## Streptococcus pneumoniae strain 947 grown in serum, glucose or galactose: whole-cell proteome

Strain 947 of the pneumococcus was grown in serum or in chemically defined RPMI medium supplemented with glucose or galactose. RPMI cultures were harvested in early exponential growth, while serum cultures were inoculated more densely and incubated for two hours. The arginine deiminase pathway lets streptococci make ATP and ammonia from arginine when sugars are limiting.

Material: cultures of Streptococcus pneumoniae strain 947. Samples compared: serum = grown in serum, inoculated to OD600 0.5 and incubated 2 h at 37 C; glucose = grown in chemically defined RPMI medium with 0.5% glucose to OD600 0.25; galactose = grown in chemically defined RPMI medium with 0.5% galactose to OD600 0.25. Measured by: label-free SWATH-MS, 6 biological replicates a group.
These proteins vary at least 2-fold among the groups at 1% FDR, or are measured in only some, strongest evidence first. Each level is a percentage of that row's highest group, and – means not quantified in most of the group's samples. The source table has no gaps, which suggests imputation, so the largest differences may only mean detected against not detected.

| id | protein | serum | glucose | galactose |
| --- | --- | --- | --- | --- |
| WP_000047000.1 | galactokinase | 13 | 7 | 100 |
| galT | Galactose-1-phosphate uridylyltransferase | 15 | 7 | 100 |
| adhE | Aldehyde-alcohol dehydrogenase | 8 | 86 | 100 |
| WP_012386583.1 | phosphoribosylaminoimidazolesuccinocarboxamide synthase | 9 | 100 | 40 |
| WP_000805601.1 | 5-(carboxyamino)imidazole ribonucleotide mutase | 11 | 100 | 55 |
| WP_000845290.1 | formate--tetrahydrofolate ligase | 15 | 100 | 88 |
| WP_000395924.1 | type 1 glycerol-3-phosphate oxidase | 100 | 12 | 14 |
| WP_001269474.1 | metal ABC transporter ATP-binding protein | 100 | 10 | 11 |
| WP_127820906.1 | helicase-exonuclease AddAB subunit AddA | 11 | 93 | 100 |
| WP_000744835.1 | PLP-dependent aminotransferase family protein | 100 | 13 | 12 |
| WP_000199383.1 | NADP-dependent glyceraldehyde-3-phosphate dehydrogenase | 22 | 100 | 14 |
| WP_000565531.1 | ABC transporter ATP-binding protein | 18 | 100 | 15 |
| WP_000156967.1 | PTS system mannose/fructose/N-acetylgalactosamine-transporter subunit IIB | 100 | 8 | 14 |
| WP_000013420.1 | carbamate kinase | 100 | 14 | 14 |
| WP_000094623.1 | arginine deiminase | 100 | 15 | 19 |
| WP_000167081.1 | bifunctional phosphoribosylaminoimidazolecarboxamide formyltransferase/IMP cyclohydrolase | 18 | 100 | 50 |
| xpt | Xanthine phosphoribosyltransferase | 13 | 100 | 44 |
| WP_000679924.1 | YSIRK-type signal peptide-containing protein | 100 | 19 | 19 |
| SP_0092 | Carbohydrate ABC transporter substrate-binding protein | 100 | 18 | 20 |
| WP_000672121.1 | carbohydrate ABC transporter substrate-binding protein | 100 | 15 | 23 |
| WP_000120709.1 | L-lactate oxidase | 100 | 18 | 30 |
| WP_000185363.1 | ornithine carbamoyltransferase | 100 | 18 | 20 |
| WP_000866065.1 | response regulator transcription factor | 24 | 100 | 16 |
| WP_000076479.1 | CoA-binding protein | 100 | 14 | 21 |
| WP_000362880.1 | sensor histidine kinase | 46 | 100 | 20 |
| WP_127820913.1 | YSIRK-type signal peptide-containing protein | 100 | 19 | 20 |
| WP_001232816.1 | LPXTG-anchored pullulanase SpuA | 100 | 23 | 19 |
| WP_001843998.1 | carbonic anhydrase | 16 | 100 | 81 |
| WP_000974746.1 | superoxide dismutase | 100 | 17 | 23 |
| WP_000109957.1 | CsbD family protein | 100 | 6 | 9 |
| WP_001156541.1 | UDP-glucose 4-epimerase GalE | 20 | 43 | 100 |
| WP_000212522.1 | LacI family DNA-binding transcriptional regulator | 36 | 19 | 100 |
| WP_001180421.1 | FtsX-like permease family protein | 21 | 100 | 27 |
| WP_000537365.1 | sodium:solute symporter | 100 | 22 | 56 |
| WP_127820907.1 | glycogen synthase GlgA | 100 | 15 | 21 |
| ilvC | Ketol-acid reductoisomerase (NADP(+)) | 21 | 100 | 85 |
| WP_000099025.1 | 5-(carboxyamino)imidazole ribonucleotide synthase | 20 | 100 | 61 |
| glgC | Glucose-1-phosphate adenylyltransferase | 100 | 20 | 31 |
| WP_000590563.1 | PTS sugar transporter subunit IIB | 69 | 23 | 100 |
| WP_000361173.1 | phosphoribosylformylglycinamidine synthase | 25 | 100 | 46 |
| WP_001229139.1 | tagatose-bisphosphate aldolase | 62 | 21 | 100 |
| WP_000766087.1 | 50S ribosomal protein L15 | 6 | 100 | 74 |
| WP_000571283.1 | ABC transporter ATP-binding protein | 100 | 25 | 29 |
| WP_000029272.1 | galactose-6-phosphate isomerase subunit LacA | 25 | 18 | 100 |
| WP_000649161.1 | alcohol dehydrogenase AdhP | 22 | 35 | 100 |
| WP_000604272.1 | tagatose-6-phosphate kinase | 73 | 26 | 100 |
| WP_000078473.1 | N-acetylmannosamine-6-phosphate 2-epimerase | 100 | 21 | 37 |
| WP_000249550.1 | type II/IV secretion system protein | 16 | 100 | 10 |
| WP_001156802.1 | alpha-glucosidase | 100 | 30 | 23 |
| WP_000728637.1 | efflux RND transporter periplasmic adaptor subunit | 34 | 100 | 29 |
| WP_000121618.1 | 4-hydroxy-tetrahydrodipicolinate synthase | 27 | 100 | 94 |
| WP_000687070.1 | glucose-1-phosphate adenylyltransferase subunit GlgD | 100 | 26 | 31 |
| WP_000542472.1 | aspartate-semialdehyde dehydrogenase | 28 | 92 | 100 |
| WP_012386898.1 | bacteriocin-associated integral membrane family protein | 17 | 100 | 18 |
| WP_000076776.1 | glycerol kinase | 100 | 24 | 21 |
| WP_000701427.1 | PTS fructose transporter subunit IIC | 100 | 27 | 22 |
| WP_127820916.1 | extracellular solute-binding protein | 100 | 23 | 26 |
| WP_000221713.1 | bifunctional hydroxymethylpyrimidine kinase/phosphomethylpyrimidine kinase | 100 | 26 | 28 |
| WP_000742232.1 | peptide ABC transporter substrate-binding protein | 32 | 77 | 100 |
| WP_000671373.1 | fibronectin-binding SSURE repeat adhesin PavB | 100 | 14 | 21 |
| purM | Phosphoribosylformylglycinamidine cyclo-ligase | 23 | 100 | 51 |
| WP_000222983.1 | ROK family protein | 100 | 22 | 33 |
| WP_001274000.1 | 30S ribosomal protein S20 | 11 | 100 | 100 |
| WP_000259249.1 | glutaredoxin-like protein NrdH | 24 | 100 | 88 |
| WP_000191784.1 | V-type ATP synthase subunit A | 100 | 30 | 71 |
| WP_000795130.1 | acetylxylan esterase | 100 | 25 | 31 |
| WP_000858246.1 | siderophore ABC transporter substrate-binding protein | 100 | 21 | 30 |
| WP_001844277.1 | DUF969 domain-containing protein | 30 | 100 | 100 |
| WP_000599107.1 | ribosome-associated translation inhibitor RaiA | 100 | 28 | 47 |
| WP_001284128.1 | phosphopantothenoylcysteine decarboxylase | 27 | 43 | 100 |
| WP_001813611.1 | ABC transporter ATP-binding protein | 100 | 30 | 40 |
| WP_001209588.1 | glutathione-disulfide reductase | 100 | 24 | 23 |
| WP_001029580.1 | thioredoxin | 100 | 31 | 29 |
| WP_000640782.1 | 1-phosphofructokinase | 100 | 32 | 25 |
| WP_000022815.1 | phosphopyruvate hydratase | 18 | 93 | 100 |
| WP_078142395.1 | PTS sugar transporter subunit IIA | 70 | 22 | 100 |
| WP_000205157.1 | peptide cleavage/export ABC transporter BlpA | 100 | 30 | 29 |
| WP_000864619.1 | glucosamine-6-phosphate deaminase | 100 | 27 | 37 |
| WP_000811482.1 | ABC transporter ATP-binding protein | 34 | 100 | 33 |
| WP_000370271.1 | 1,4-alpha-glucan branching protein GlgB | 100 | 31 | 46 |
| WP_000705069.1 | recombination regulator RecX | 100 | 23 | 18 |
| WP_000943510.1 | glycoside hydrolase family 1 protein | 100 | 31 | 24 |
| WP_000748875.1 | peptide ABC transporter substrate-binding protein | 27 | 94 | 100 |
| WP_000670173.1 | nitroreductase family protein | 100 | 28 | 43 |
| WP_000182971.1 | ABC transporter permease/substrate-binding protein | 100 | 33 | 35 |
| WP_000884246.1 | serine--tRNA ligase | 37 | 100 | 84 |
| WP_000451584.1 | phosphate acetyltransferase | 100 | 30 | 39 |
| WP_001032485.1 | YSIRK-type signal peptide-containing protein | 100 | 34 | 51 |
| WP_000699369.1 | pyroglutamyl-peptidase I | 34 | 81 | 100 |
| WP_000268761.1 | 30S ribosomal protein S16 | 24 | 100 | 99 |
| WP_001001621.1 | 30S ribosomal protein S1 | 35 | 100 | 98 |
| WP_050101952.1 | TRZ/ATZ family protein | 32 | 100 | 78 |
| WP_001096743.1 | phosphoglycerate kinase | 28 | 92 | 100 |
| WP_000752700.1 | dihydrolipoamide acetyltransferase | 100 | 35 | 41 |
| WP_000686966.1 | Sapep family Mn(2+)-dependent dipeptidase | 100 | 29 | 29 |
| WP_000842560.1 | peptide ABC transporter substrate-binding protein | 40 | 100 | 61 |
| WP_000220633.1 | amidophosphoribosyltransferase | 27 | 100 | 56 |
| WP_001024075.1 | response regulator transcription factor | 100 | 13 | 13 |
| WP_000767195.1 | DUF1827 family protein | 100 | 29 | 29 |
| WP_000610745.1 | adenylosuccinate lyase | 30 | 100 | 62 |
| WP_000039649.1 | NAD(P)H-dependent oxidoreductase | 100 | 37 | 34 |
| WP_001135651.1 | N-acetylmannosamine-6-phosphate 2-epimerase | 100 | 35 | 44 |
| WP_000229959.1 | sn-glycerol-3-phosphate ABC transporter ATP-binding protein UgpC | 100 | 35 | 51 |
| psaA | Manganese ABC transporter substrate-binding lipoprotein PsaA | 25 | 80 | 100 |
| WP_000263078.1 | glycoside hydrolase family 125 protein | 100 | 26 | 29 |
| WP_001050311.1 | 23S rRNA (uracil(1939)-C(5))-methyltransferase RlmD | 21 | 72 | 100 |
| WP_000033099.1 | phosphopentomutase | 100 | 33 | 51 |
| WP_000241719.1 | Gfo/Idh/MocA family oxidoreductase | 100 | 21 | 26 |
| WP_001030031.1 | rhodanese-related sulfurtransferase | 33 | 78 | 100 |
| WP_001284639.1 | HU family DNA-binding protein | 31 | 84 | 100 |
| WP_000120569.1 | PTS beta-glucoside transporter subunit EIIBCA | 100 | 24 | 23 |
| WP_001288289.1 | pyruvate formate lyase-activating protein | 42 | 48 | 100 |
| WP_000649468.1 | alcohol dehydrogenase | 100 | 37 | 58 |
| WP_000815629.1 | magnesium transporter CorA family protein | 100 | 27 | 37 |
| guaA | GMP synthase [glutamine-hydrolyzing] | 42 | 92 | 100 |
| WP_000920643.1 | DeoR/GlpR transcriptional regulator | 100 | 35 | 27 |
| WP_000021975.1 | PTS mannose transporter subunit IIAB | 49 | 42 | 100 |
| WP_001282958.1 | tRNA 2-thiouridine(34) synthase MnmA | 100 | 35 | 35 |
| WP_001040724.1 | elongation factor Tu | 41 | 96 | 100 |
| WP_001216910.1 | galactose-6-phosphate isomerase subunit LacB | 34 | 18 | 100 |
| WP_001808467.1 | cell division regulator GpsB | 29 | 96 | 100 |
| WP_000159554.1 | ABC transporter ATP-binding protein | 39 | 81 | 100 |
| gmk | Guanylate kinase | 38 | 91 | 100 |
| WP_001048153.1 | signal peptidase I | 100 | 20 | 25 |
| WP_001134457.1 | N-acetylglucosamine-6-phosphate deacetylase | 100 | 36 | 36 |
| WP_000747993.1 | aspartate--ammonia ligase | 39 | 95 | 100 |
| WP_000649422.1 | galactose mutarotase | 100 | 31 | 53 |
| WP_000248712.1 | Gfo/Idh/MocA family oxidoreductase | 100 | 37 | 75 |
| WP_001152992.1 | DNA gyrase subunit A | 100 | 19 | 17 |
| dapH | 2,3,4,5-tetrahydropyridine-2,6-dicarboxylate N-acetyltransferase | 46 | 100 | 91 |
| WP_001044624.1 | 50S ribosomal protein L13 | 23 | 100 | 91 |
| WP_000260666.1 | type I glyceraldehyde-3-phosphate dehydrogenase | 37 | 85 | 100 |
| WP_000759902.1 | ABC transporter permease | 43 | 96 | 100 |
| WP_000185367.1 | hypothetical protein | 100 | 23 | 29 |
| WP_000795204.1 | YSIRK-type signal peptide-containing protein | 100 | 38 | 38 |
| WP_000136861.1 | PTS mannose/fructose/sorbose transporter family subunit IID | 49 | 35 | 100 |
| WP_000282467.1 | single-stranded DNA-binding protein | 31 | 100 | 29 |
| WP_000705304.1 | DNA-protecting protein DprA | 45 | 100 | 21 |
| WP_000068050.1 | F0F1 ATP synthase subunit epsilon | 22 | 100 | 92 |
| ply | Pneumolysin | 45 | 100 | 92 |
| WP_001085675.1 | 50S ribosomal protein L1 | 32 | 100 | 93 |
| WP_000587444.1 | bifunctional riboflavin kinase/FAD synthetase | 46 | 100 | 41 |
| WP_000747289.1 | 4-alpha-glucanotransferase | 100 | 50 | 38 |
| WP_001162941.1 | dihydrolipoyl dehydrogenase | 100 | 46 | 43 |
| WP_000950139.1 | glycogen/starch/alpha-glucan family phosphorylase | 100 | 37 | 43 |
| WP_000031973.1 | cystathionine gamma-synthase | 33 | 100 | 82 |
| WP_000046031.1 | nucleotide exchange factor GrpE | 40 | 100 | 82 |
| WP_000638502.1 | 2-C-methyl-D-erythritol 4-phosphate cytidylyltransferase | 41 | 100 | 97 |
| WP_000338733.1 | PTS galactitol transporter subunit IIC | 56 | 21 | 100 |
| WP_000432779.1 | alpha-mannosidase | 100 | 33 | 41 |
| WP_000220953.1 | tRNA uridine-5-carboxymethylaminomethyl(34) synthesis enzyme MnmG | 100 | 45 | 40 |
| amiF | Oligopeptide transport ATP-binding protein AmiF | 47 | 90 | 100 |
| WP_000118079.1 | hypothetical protein | 100 | 30 | 38 |
| WP_000073428.1 | IMP dehydrogenase | 42 | 99 | 100 |
| WP_000502558.1 | glycoside hydrolase family 32 protein | 100 | 34 | 31 |
| WP_000844520.1 | bifunctional biotin--[acetyl-CoA-carboxylase] synthetase/biotin operon repressor | 100 | 31 | 42 |
| WP_000359036.1 | F0F1 ATP synthase subunit delta | 21 | 100 | 96 |
| WP_001812010.1 | uracil phosphoribosyltransferase | 100 | 45 | 48 |
| WP_001844476.1 | LacI family DNA-binding transcriptional regulator | 100 | 44 | 44 |
| WP_000359341.1 | PTS lactose transporter subunit IIBC | 100 | 35 | 55 |
| WP_000278879.1 | response regulator transcription factor | 100 | 37 | 47 |
| WP_000794778.1 | bifunctional hydroxymethylpyrimidine kinase/phosphomethylpyrimidine kinase | 38 | 100 | 87 |
| WP_000085022.1 | ribulose-phosphate 3-epimerase | 100 | 40 | 41 |
| WP_000283081.1 | type I pullulanase | 100 | 30 | 31 |
| WP_000021543.1 | methionine--tRNA ligase | 100 | 48 | 75 |
| WP_001002570.1 | ABC transporter ATP-binding protein | 100 | 36 | 58 |
| comB | Transport protein ComB | 63 | 100 | 24 |
| WP_000575519.1 | serine hydroxymethyltransferase | 42 | 100 | 82 |
| WP_000668272.1 | peptide cleavage/export ABC transporter | 55 | 100 | 29 |
| WP_000119153.1 | GntR family transcriptional regulator | 100 | 58 | 36 |
| WP_001808720.1 | DNA-directed RNA polymerase subunit delta | 19 | 82 | 100 |
| WP_000691263.1 | ROK family protein | 100 | 19 | 29 |
| WP_127820895.1 | LPXTG cell wall anchor domain-containing protein | 33 | 70 | 100 |
| WP_000738623.1 | prepilin-type N-terminal cleavage/methylation domain-containing protein | 33 | 100 | 22 |
| WP_000095478.1 | extracellular solute-binding protein | 100 | 47 | 51 |
| WP_000994487.1 | DUF1828 domain-containing protein | 100 | 40 | 24 |
| WP_001813565.1 | 3-phosphoshikimate 1-carboxyvinyltransferase | 46 | 100 | 96 |
| WP_000638789.1 | copper homeostasis protein CutC | 100 | 36 | 40 |
| WP_000078846.1 | sortase | 100 | 56 | 47 |
| WP_000245505.1 | 30S ribosomal protein S8 | 44 | 100 | 87 |
| WP_000590733.1 | ABC-F family ATP-binding cassette domain-containing protein | 100 | 28 | 39 |
| WP_000219018.1 | branched-chain amino acid aminotransferase | 48 | 97 | 100 |
| WP_000137358.1 | dihydroxy-acid dehydratase | 45 | 100 | 77 |
| WP_000998307.1 | peptide-methionine (R)-S-oxide reductase | 100 | 44 | 31 |
| WP_127820890.1 | 2-amino-4-hydroxy-6-hydroxymethyldihydropteridine diphosphokinase | 37 | 100 | 88 |
| WP_000731918.1 | peptidylprolyl isomerase | 100 | 32 | 38 |
| WP_000570244.1 | DUF4649 family protein | 100 | 30 | 28 |
| WP_000002996.1 | UMP kinase | 36 | 100 | 96 |
| WP_001085463.1 | recombinase RecA | 42 | 100 | 47 |
| WP_001269466.1 | aldo/keto reductase family oxidoreductase | 100 | 28 | 32 |
| WP_001281524.1 | N-acetylneuraminate lyase | 100 | 44 | 83 |
| WP_001140359.1 | DUF4299 family protein | 100 | 40 | 50 |
| accA | Acetyl-coenzyme A carboxylase carboxyl transferase subunit alpha | 100 | 46 | 46 |
| WP_000010163.1 | ribose-phosphate diphosphokinase | 100 | 48 | 61 |
| WP_000434643.1 | thioredoxin | 100 | 46 | 48 |
| WP_000654135.1 | N-acetylneuraminate lyase | 95 | 46 | 100 |
| WP_000229856.1 | DNA starvation/stationary phase protection protein | 33 | 100 | 89 |
| WP_000290417.1 | 50S ribosomal protein L32 | 42 | 100 | 95 |
| WP_000204727.1 | L-lactate dehydrogenase | 37 | 100 | 85 |
| SPP_0289 | UPF0210 protein SPP_0289 | 40 | 98 | 100 |
| WP_000891772.1 | amino acid ABC transporter ATP-binding protein | 41 | 100 | 84 |
| tmk | Thymidylate kinase | 39 | 100 | 86 |
| WP_001142507.1 | polysaccharide biosynthesis tyrosine autokinase CpsD | 41 | 100 | 80 |
| WP_127820896.1 | PTS glucose/maltose transporter subunit IIBCA | 100 | 62 | 45 |
| WP_000782680.1 | adaptor protein MecA | 37 | 93 | 100 |
| WP_000595758.1 | hypothetical protein | 41 | 100 | 92 |
| WP_000062219.1 | ABC transporter ATP-binding protein | 47 | 93 | 100 |
| WP_000038616.1 | hypothetical protein | 35 | 100 | 87 |
| WP_000209199.1 | glutamyl aminopeptidase | 100 | 53 | 41 |
| WP_001217828.1 | glycerol dehydrogenase | 100 | 34 | 59 |
| WP_000256028.1 | thiol peroxidase | 32 | 81 | 100 |
| WP_001245377.1 | ABC transporter permease | 93 | 100 | 49 |
| WP_000895292.1 | ABC transporter ATP-binding protein | 65 | 100 | 45 |
| WP_000772184.1 | phosphoribosylamine--glycine ligase | 45 | 100 | 64 |
| nox | NADH oxidase | 41 | 86 | 100 |
| WP_000986393.1 | transketolase family protein, partial | 100 | 42 | 44 |
| WP_000917600.1 | DeoR/GlpR transcriptional regulator | 77 | 50 | 100 |
| WP_000030213.1 | alkaline shock response membrane anchor protein AmaP | 100 | 50 | 74 |
| WP_000331298.1 | tryptophan synthase subunit beta | 48 | 100 | 68 |
| tsaD | tRNA N6-adenosine threonylcarbamoyltransferase | 46 | 89 | 100 |
| WP_000759185.1 | amino acid ABC transporter substrate-binding protein | 49 | 97 | 100 |
| macP | Penicillin-binding protein 2a activator MacP | 44 | 94 | 100 |
| WP_000915928.1 | NAD(P)H-dependent oxidoreductase | 54 | 50 | 100 |
| WP_001102216.1 | proteinase | 36 | 96 | 100 |
| WP_000143443.1 | purine-nucleoside phosphorylase | 100 | 43 | 69 |
| WP_000919866.1 | D-alanyl-lipoteichoic acid biosynthesis protein DltD | 100 | 50 | 39 |
| WP_001202947.1 | pyrimidine-nucleoside phosphorylase | 100 | 44 | 52 |
| WP_000196555.1 | beta-galactosidase | 100 | 47 | 85 |
| WP_001061591.1 | alkylphosphonate utilization protein | 35 | 100 | 82 |
| WP_000160197.1 | 50S ribosomal protein L3 | 40 | 100 | 77 |
| WP_000632768.1 | tRNA uridine-5-carboxymethylaminomethyl(34) synthesis GTPase MnmE | 100 | 60 | 46 |
| WP_000697960.1 | response regulator transcription factor | 100 | 40 | 46 |
| WP_000763464.1 | Cof-type HAD-IIB family hydrolase | 47 | 92 | 100 |
| WP_000692438.1 | homoserine kinase | 49 | 97 | 100 |
| WP_000448724.1 | alpha-ketoacid dehydrogenase subunit beta | 100 | 59 | 48 |
| WP_001078331.1 | PTS lactose/cellobiose transporter subunit IIA | 100 | 45 | 61 |
| WP_012386728.1 | DNA polymerase III subunit alpha | 100 | 37 | 43 |
| WP_000178620.1 | PTS system mannose/fructose/N-acetylgalactosamine-transporter subunit IIB | 100 | 42 | 44 |
| pyrDB | Dihydroorotate dehydrogenase B (NAD(+)), catalytic subunit | 100 | 56 | 49 |
| WP_000859856.1 | multidrug efflux ABC transporter subunit PatB | 49 | 100 | 79 |
| WP_000362438.1 | chorismate mutase | 46 | 100 | 74 |
| WP_000671113.1 | DEAD/DEAH box helicase | 82 | 100 | 48 |
| WP_000903548.1 | SIS domain-containing protein | 100 | 45 | 90 |
| WP_001151381.1 | shikimate kinase | 45 | 99 | 100 |
| WP_000079148.1 | universal stress protein | 100 | 45 | 58 |
| WP_000887731.1 | cysteine desulfurase | 48 | 100 | 87 |
| WP_000255769.1 | heat-inducible transcriptional repressor HrcA | 100 | 48 | 49 |
| WP_001122712.1 | homoserine O-succinyltransferase | 39 | 100 | 99 |
| WP_001279131.1 | ABC transporter ATP-binding protein | 100 | 45 | 39 |
| WP_001844398.1 | helix-turn-helix domain-containing protein | 50 | 100 | 84 |
| WP_000738371.1 | extracellular solute-binding protein | 100 | 47 | 71 |
| WP_001130036.1 | hypothetical protein | 40 | 74 | 100 |
| WP_000036043.1 | manganese-dependent inorganic pyrophosphatase | 48 | 87 | 100 |
| WP_000522333.1 | signal recognition particle-docking protein FtsY | 100 | 51 | 49 |
| WP_000451369.1 | class 1b ribonucleoside-diphosphate reductase subunit beta | 47 | 69 | 100 |
| WP_000892185.1 | hypoxanthine phosphoribosyltransferase | 45 | 88 | 100 |
| WP_000167755.1 | acetate kinase | 100 | 48 | 82 |
| WP_000109141.1 | 50S ribosomal protein L21 | 47 | 99 | 100 |
| WP_000238265.1 | GntR family transcriptional regulator | 100 | 47 | 42 |
| WP_000171227.1 | alpha,alpha-phosphotrehalase | 100 | 53 | 44 |
| WP_000809624.1 | PTS sugar transporter subunit IIB | 100 | 82 | 43 |
| WP_000268689.1 | hypothetical protein | 100 | 47 | 69 |
| WP_000866698.1 | response regulator transcription factor | 100 | 46 | 50 |
| WP_000738758.1 | sugar ABC transporter substrate-binding protein | 100 | 46 | 66 |
| WP_000395431.1 | fructose-6-phosphate aldolase | 100 | 73 | 49 |
| WP_000673689.1 | NAD(P)H-dependent oxidoreductase | 99 | 49 | 100 |
| WP_001828301.1 | FRG domain-containing protein | 49 | 100 | 76 |
| WP_000083614.1 | hypothetical protein | 49 | 100 | 83 |
| cinA | Putative competence-damage inducible protein | 50 | 100 | 49 |
| aroE | Shikimate dehydrogenase (NADP(+)) | 49 | 100 | 95 |

In serum the three arginine deiminase pathway enzymes (arginine deiminase, ornithine carbamoyltransferase, carbamate kinase) are elevated together with glycerol-3-phosphate oxidase, L-lactate oxidase, superoxide dismutase and pullulanase SpuA. Galactokinase, galactose-1-phosphate uridylyltransferase and GalE peak in galactose medium. A two-component response regulator and a sensor histidine kinase are highest in glucose medium.